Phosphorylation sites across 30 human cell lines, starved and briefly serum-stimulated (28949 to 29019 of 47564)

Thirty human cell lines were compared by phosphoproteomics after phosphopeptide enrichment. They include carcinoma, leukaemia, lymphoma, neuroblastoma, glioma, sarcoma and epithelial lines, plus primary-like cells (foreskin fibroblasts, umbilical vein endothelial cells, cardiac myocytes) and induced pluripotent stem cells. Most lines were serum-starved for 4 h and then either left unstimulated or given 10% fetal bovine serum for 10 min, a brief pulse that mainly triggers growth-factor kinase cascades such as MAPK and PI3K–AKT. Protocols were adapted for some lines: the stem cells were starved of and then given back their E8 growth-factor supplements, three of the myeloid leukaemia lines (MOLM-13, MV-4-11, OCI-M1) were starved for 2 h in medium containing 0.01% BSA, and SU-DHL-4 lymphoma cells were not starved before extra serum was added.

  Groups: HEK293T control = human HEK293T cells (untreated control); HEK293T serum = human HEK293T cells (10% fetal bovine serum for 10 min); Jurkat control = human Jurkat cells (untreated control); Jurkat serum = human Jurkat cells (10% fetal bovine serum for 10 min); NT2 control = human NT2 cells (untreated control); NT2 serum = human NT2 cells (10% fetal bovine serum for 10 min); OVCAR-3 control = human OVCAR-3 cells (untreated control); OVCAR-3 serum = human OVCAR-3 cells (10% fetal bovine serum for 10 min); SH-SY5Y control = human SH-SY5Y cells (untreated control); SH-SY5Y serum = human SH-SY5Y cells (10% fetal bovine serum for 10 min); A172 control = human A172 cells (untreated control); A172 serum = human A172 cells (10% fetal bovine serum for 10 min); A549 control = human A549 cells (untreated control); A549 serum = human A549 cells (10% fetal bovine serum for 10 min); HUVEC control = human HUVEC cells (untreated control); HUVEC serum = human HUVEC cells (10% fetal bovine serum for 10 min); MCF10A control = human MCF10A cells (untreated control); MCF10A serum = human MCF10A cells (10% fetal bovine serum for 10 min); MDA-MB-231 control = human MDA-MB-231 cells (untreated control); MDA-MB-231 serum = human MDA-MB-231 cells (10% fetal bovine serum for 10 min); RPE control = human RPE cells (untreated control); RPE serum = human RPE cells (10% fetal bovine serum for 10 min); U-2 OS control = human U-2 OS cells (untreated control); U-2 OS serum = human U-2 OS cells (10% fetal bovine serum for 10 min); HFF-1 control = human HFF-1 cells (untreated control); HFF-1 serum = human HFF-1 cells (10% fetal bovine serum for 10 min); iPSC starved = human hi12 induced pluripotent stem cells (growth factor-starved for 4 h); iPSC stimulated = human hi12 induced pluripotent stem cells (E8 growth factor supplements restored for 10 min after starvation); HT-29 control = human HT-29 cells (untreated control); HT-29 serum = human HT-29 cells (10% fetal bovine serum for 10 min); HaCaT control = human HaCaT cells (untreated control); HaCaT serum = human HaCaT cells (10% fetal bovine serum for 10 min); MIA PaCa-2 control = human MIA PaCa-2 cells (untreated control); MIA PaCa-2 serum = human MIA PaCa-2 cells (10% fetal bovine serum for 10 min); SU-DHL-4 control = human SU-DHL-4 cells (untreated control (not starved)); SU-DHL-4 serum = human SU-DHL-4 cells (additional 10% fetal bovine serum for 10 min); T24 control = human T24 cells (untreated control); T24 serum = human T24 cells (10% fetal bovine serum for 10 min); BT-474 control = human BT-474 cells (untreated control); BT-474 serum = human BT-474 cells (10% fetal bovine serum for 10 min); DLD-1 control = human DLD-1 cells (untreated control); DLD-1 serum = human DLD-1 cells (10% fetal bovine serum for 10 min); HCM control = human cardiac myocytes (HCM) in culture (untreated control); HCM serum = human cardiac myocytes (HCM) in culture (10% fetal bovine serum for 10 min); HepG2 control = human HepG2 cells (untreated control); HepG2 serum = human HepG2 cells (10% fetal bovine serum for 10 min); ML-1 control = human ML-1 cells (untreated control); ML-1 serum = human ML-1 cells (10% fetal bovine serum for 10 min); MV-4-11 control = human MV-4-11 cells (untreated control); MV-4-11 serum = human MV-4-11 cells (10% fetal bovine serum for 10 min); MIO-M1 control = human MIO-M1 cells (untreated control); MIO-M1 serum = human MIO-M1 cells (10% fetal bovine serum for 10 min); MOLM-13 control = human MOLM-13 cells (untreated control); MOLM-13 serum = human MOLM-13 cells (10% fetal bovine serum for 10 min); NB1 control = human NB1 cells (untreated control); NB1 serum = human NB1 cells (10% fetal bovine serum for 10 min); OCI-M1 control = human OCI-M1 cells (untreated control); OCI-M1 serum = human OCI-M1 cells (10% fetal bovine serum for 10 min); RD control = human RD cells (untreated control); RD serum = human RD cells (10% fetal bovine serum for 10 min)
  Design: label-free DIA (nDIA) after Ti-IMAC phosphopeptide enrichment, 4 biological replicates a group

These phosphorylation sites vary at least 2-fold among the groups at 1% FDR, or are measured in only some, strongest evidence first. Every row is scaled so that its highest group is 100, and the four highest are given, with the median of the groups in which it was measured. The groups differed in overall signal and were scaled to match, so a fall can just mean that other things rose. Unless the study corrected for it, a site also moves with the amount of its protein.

| gene name | site | protein id | levels |
| --- | --- | --- | --- |
| CTNND1 | S617 | O60716 | MIO-M1 serum (100), HCM control (82), SH-SY5Y control (33), ML-1 control (28), median of 10 (25) |
| THRAP3 | S320 | Q9Y2W1 | HUVEC control (100), Jurkat serum (97), HepG2 control (97), HaCaT control (96), median of 60 (59) |
| MAP2 | S233 | P11137 | NB1 control (100), NB1 serum (84), RD serum (47), RD control (47), median of 10 (27) |
| STON1 | S249 | Q9Y6Q2 | ML-1 control (100), ML-1 serum (62), RPE control (23), RPE serum (20), median of 12 (7) |
| FHDC1 | S720 | Q9C0D6 | iPSC starved (100), NT2 control (68), OVCAR-3 control (63), iPSC stimulated (53), median of 8 (34) |
| CAMSAP1 | S1229 | Q5T5Y3 | MIO-M1 serum (100), DLD-1 serum (87), NB1 serum (75), NB1 control (69), median of 54 (22) |
| MTOR | S1418 | P42345 | OVCAR-3 control (100), OVCAR-3 serum (61), MIA PaCa-2 control (60), A549 serum (57), median of 58 (17) |
| SLC25A5 | T84 | P05141 | SU-DHL-4 control (100), SU-DHL-4 serum (79), HUVEC control (48), MIO-M1 serum (47), median of 10 (38) |
| NAV1 | Y1237 | Q8NEY1 | A549 serum (100), HUVEC serum (79), A172 serum (61), NT2 serum (53), median of 24 (30) |
| VAV2 | S663 | P52735 | T24 serum (100), SU-DHL-4 serum (75), HT-29 serum (63), SU-DHL-4 control (48), median of 8 (26) |
| MAGI3 | S697 | Q5TCQ9 | SH-SY5Y control (100), HCM serum (6), HCM control (3), SH-SY5Y serum (<1) |
| RPL9 | S46 | P32969 | MOLM-13 serum (100), MOLM-13 control (96), MV-4-11 serum (15), MV-4-11 control (14), median of 10 (8) |
| AHNAK | Y1469 | Q09666 | MCF10A serum (100), MCF10A control (38), HaCaT serum (26), A172 serum (21), median of 10 (16) |
| ARHGAP11A | S787 | Q6P4F7 | HT-29 control (100), HT-29 serum (86), T24 serum (77), HaCaT serum (66), median of 18 (24) |
| SETD1A | S1076 | O15047 | MV-4-11 control (100), HepG2 control (84), T24 serum (52), HepG2 serum (51), median of 12 (40) |
| CDC20 | S92 | Q12834 | RD control (100), RD serum (94), MIO-M1 control (79), MIO-M1 serum (59), median of 32 (16) |
| BRF1 | S436 | Q92994 | SU-DHL-4 serum (100), SU-DHL-4 control (98), Jurkat control (40), T24 control (27), median of 8 (27) |
| ACSL3 | Y591 | O95573 | MV-4-11 serum (100), MOLM-13 serum (82), MV-4-11 control (74), HepG2 control (64), median of 10 (54) |
| FAM193B | S549 | Q96PV7 | HEK293T control (100), HEK293T serum (93), NT2 control (20), MIA PaCa-2 control (16), median of 14 (10) |
| KIF14 | S937 | Q15058 | NB1 control (100), SH-SY5Y control (90), NB1 serum (89), SH-SY5Y serum (78), median of 22 (25) |
| NXF1 | S9 | Q9UBU9 | A549 serum (100), A172 serum (57), HepG2 control (55), iPSC starved (43), median of 16 (32) |
| SNRK | S259 | Q9NRH2 | MCF10A control (100), MCF10A serum (79), HepG2 serum (15), HepG2 control (12), median of 20 (7) |
| BRCA1 | S1328 | P38398 | T24 serum (100), OVCAR-3 serum (75), HaCaT serum (46), DLD-1 serum (41), median of 18 (10) |
| FAM83H | S685 | Q6ZRV2 | HaCaT control (100), HaCaT serum (60), OVCAR-3 control (18), OVCAR-3 serum (12), median of 6 (12) |
| TSN | T120 | Q15631 | MIA PaCa-2 serum (100), MCF10A serum (66), MCF10A control (51), A549 control (50), median of 34 (18) |
| IRF2BP1 | S453 | Q8IU81 | HT-29 control (100), HT-29 serum (96), SH-SY5Y control (84), SH-SY5Y serum (80), median of 60 (48) |
| PKP4 | S247 | Q99569 | HT-29 serum (100), MDA-MB-231 control (84), HT-29 control (74), MDA-MB-231 serum (53), median of 26 (14) |
| AMOT | S332 | Q4VCS5 | HEK293T control (100), HEK293T serum (80), BT-474 control (60), A172 control (21), median of 10 (12) |
| LZTS3 | T648 | O60299 | OVCAR-3 control (100), OVCAR-3 serum (60), NT2 control (42), HT-29 control (39), median of 16 (10) |
| MKI67 | S125 | P46013 | OVCAR-3 serum (100), T24 serum (67), HaCaT serum (60), OVCAR-3 control (42), median of 10 (21) |
| DYNC1LI1 | T389 | Q9Y6G9 | A549 serum (100), HaCaT serum (81), HaCaT control (66), HT-29 control (47), median of 12 (17) |
| FAM193A | S1144 | P78312 | iPSC stimulated (100), iPSC starved (99), NT2 control (88), RPE control (86), median of 60 (49) |
| C19orf47 | S395 | Q8N9M1 | OVCAR-3 serum (100), DLD-1 serum (34), SH-SY5Y control (17), MV-4-11 serum (10), median of 12 (4) |
| PEAR1 | S795 | Q5VY43 | HUVEC control (100), HUVEC serum (78), HCM control (17), HCM serum (9), median of 8 (5) |
| TEX2 | T262 | Q8IWB9 | A172 control (100), MIA PaCa-2 control (69), RD control (62), MDA-MB-231 control (55), median of 10 (7) |
| NEDD4L | S541 | Q96PU5 | MDA-MB-231 serum (100), MDA-MB-231 control (<1) |
| LCP1 | Y28 | P13796 | MOLM-13 serum (100), MOLM-13 control (58), MV-4-11 serum (20), MV-4-11 control (20), median of 6 (20) |
| EPN3 | S449 | Q9H201 | BT-474 serum (100), BT-474 control (96), MCF10A control (72), MCF10A serum (62), median of 12 (26) |
| ATG2A | S765 | Q2TAZ0 | OVCAR-3 serum (100), U-2 OS serum (86), A172 serum (61), OCI-M1 serum (56), median of 22 (24) |
| METTL25 | S265 | Q8N6Q8 | HEK293T serum (100), HEK293T control (92), OVCAR-3 serum (75), OVCAR-3 control (70), median of 38 (19) |
| OPHN1 | S703 | O60890 | OVCAR-3 control (100), OVCAR-3 serum (90), T24 serum (3), T24 control (1) |
| BICRA | S1256 | Q9NZM4 | SU-DHL-4 control (100), SU-DHL-4 serum (73), iPSC stimulated (54), iPSC starved (52), median of 22 (14) |
| SIPA1L3 | Y1381 | O60292 | OVCAR-3 serum (100), OVCAR-3 control (87), RPE serum (43), BT-474 serum (34), median of 10 (25) |
| ACTB | S14 | P60709 | HFF-1 control (100), MIA PaCa-2 control (86), MIA PaCa-2 serum (80), SU-DHL-4 serum (75), median of 30 (21) |
| RPL23 | S138 | P62829 | MOLM-13 serum (100), MOLM-13 control (86), SU-DHL-4 control (48), SU-DHL-4 serum (20), median of 12 (10) |
| PTPN21 | S554 | Q16825 | A549 control (100), U-2 OS control (91), A549 serum (84), iPSC stimulated (78), median of 12 (37) |
| RAPGEF2 | S1322 | Q9Y4G8 | HFF-1 serum (100), HFF-1 control (96), MCF10A control (87), MCF10A serum (77), median of 18 (50) |
| TJAP1 | T318 | Q5JTD0 | OCI-M1 serum (100), iPSC starved (100), OCI-M1 control (93), iPSC stimulated (53), median of 28 (13) |
| TNRC6A | S1209 | Q8NDV7 | HEK293T control (100), HCM control (90), HEK293T serum (59), DLD-1 control (58), median of 20 (24) |
| ZFYVE28 | S670 | Q9HCC9 | MDA-MB-231 serum (100), MDA-MB-231 control (88), HFF-1 serum (65), HFF-1 control (17), median of 16 (6) |
| PARP4 | S1223 | Q9UKK3 | MCF10A serum (100), MCF10A control (85), HUVEC control (62), HUVEC serum (52), median of 28 (14) |
| GAB1 | S418 | Q13480 | HCM serum (100), HCM control (94), MIO-M1 serum (66), MIO-M1 control (<1) |
| ETS1 | S251 | P14921 | MDA-MB-231 control (100), MDA-MB-231 serum (72), Jurkat serum (48), U-2 OS serum (28), median of 12 (7) |
| AHDC1 | T99 | Q5TGY3 | SU-DHL-4 control (100), SU-DHL-4 serum (69), T24 control (55), HT-29 serum (54), median of 10 (27) |
| RFX7 | S1393 | Q2KHR2 | OCI-M1 serum (100), OCI-M1 control (94), iPSC stimulated (91), iPSC starved (85), median of 14 (47) |
| USP37 | S462 | Q86T82 | OCI-M1 control (100), MOLM-13 control (90), OCI-M1 serum (83), MOLM-13 serum (80), median of 22 (20) |
| AMOTL1 | S842 | Q8IY63 | BT-474 control (100), BT-474 serum (65), HaCaT control (43), NB1 control (36), median of 12 (8) |
| ZNF281 | S697 | Q9Y2X9 | NT2 control (100), SU-DHL-4 control (92), NT2 serum (91), A549 serum (84), median of 16 (35) |
| CIC | S2100 | Q96RK0 | MIO-M1 serum (100), HCM control (87), HT-29 control (70), HFF-1 control (52), median of 18 (20) |
| ZMYM4 | S549 | Q5VZL5 | RD control (100), RD serum (98), OCI-M1 control (22), OCI-M1 serum (17), median of 16 (10) |
| SIK3 | T469 | Q9Y2K2 | MCF10A control (100), HFF-1 control (92), MCF10A serum (77), HFF-1 serum (54), median of 10 (31) |
| ITPKC | S322 | Q96DU7 | MOLM-13 serum (100), MOLM-13 control (66), DLD-1 control (58), DLD-1 serum (38), median of 6 (38) |
| FYB1 | S734 | O15117 | OCI-M1 serum (100), OCI-M1 control (84), MOLM-13 serum (28), MV-4-11 serum (13), median of 8 (11) |
| IGSF1 | S1294 | Q8N6C5 | HepG2 serum (100), HepG2 control (86), iPSC stimulated (5), iPSC starved (4) |
| HLA-H | S356 | P01893 | OCI-M1 control (100), OCI-M1 serum (84), SU-DHL-4 control (4), SU-DHL-4 serum (<1) |
| KRCC1 | S183 | Q9NPI7 | SU-DHL-4 serum (100), HaCaT serum (58), SU-DHL-4 control (29), HT-29 serum (29), median of 10 (11) |
| NUMA1 | S1853 | Q14980 | SU-DHL-4 control (100), SU-DHL-4 serum (84), T24 serum (84), HaCaT serum (80), median of 12 (7) |
| TNRC6B | S1461 | Q9UPQ9 | iPSC stimulated (100), MCF10A control (98), HUVEC serum (95), SU-DHL-4 control (91), median of 60 (55) |
| ANK1 | T1684 | P16157 | NT2 serum (100), NB1 serum (72), T24 control (34), SH-SY5Y control (21), median of 10 (13) |
| ZNF446 | S218 | Q9NWS9 | MV-4-11 control (100), BT-474 control (87), MV-4-11 serum (83), BT-474 serum (72), median of 24 (26) |
| AP2A1 | S657 | O95782 | T24 serum (100), U-2 OS control (33), U-2 OS serum (32), T24 control (<1) |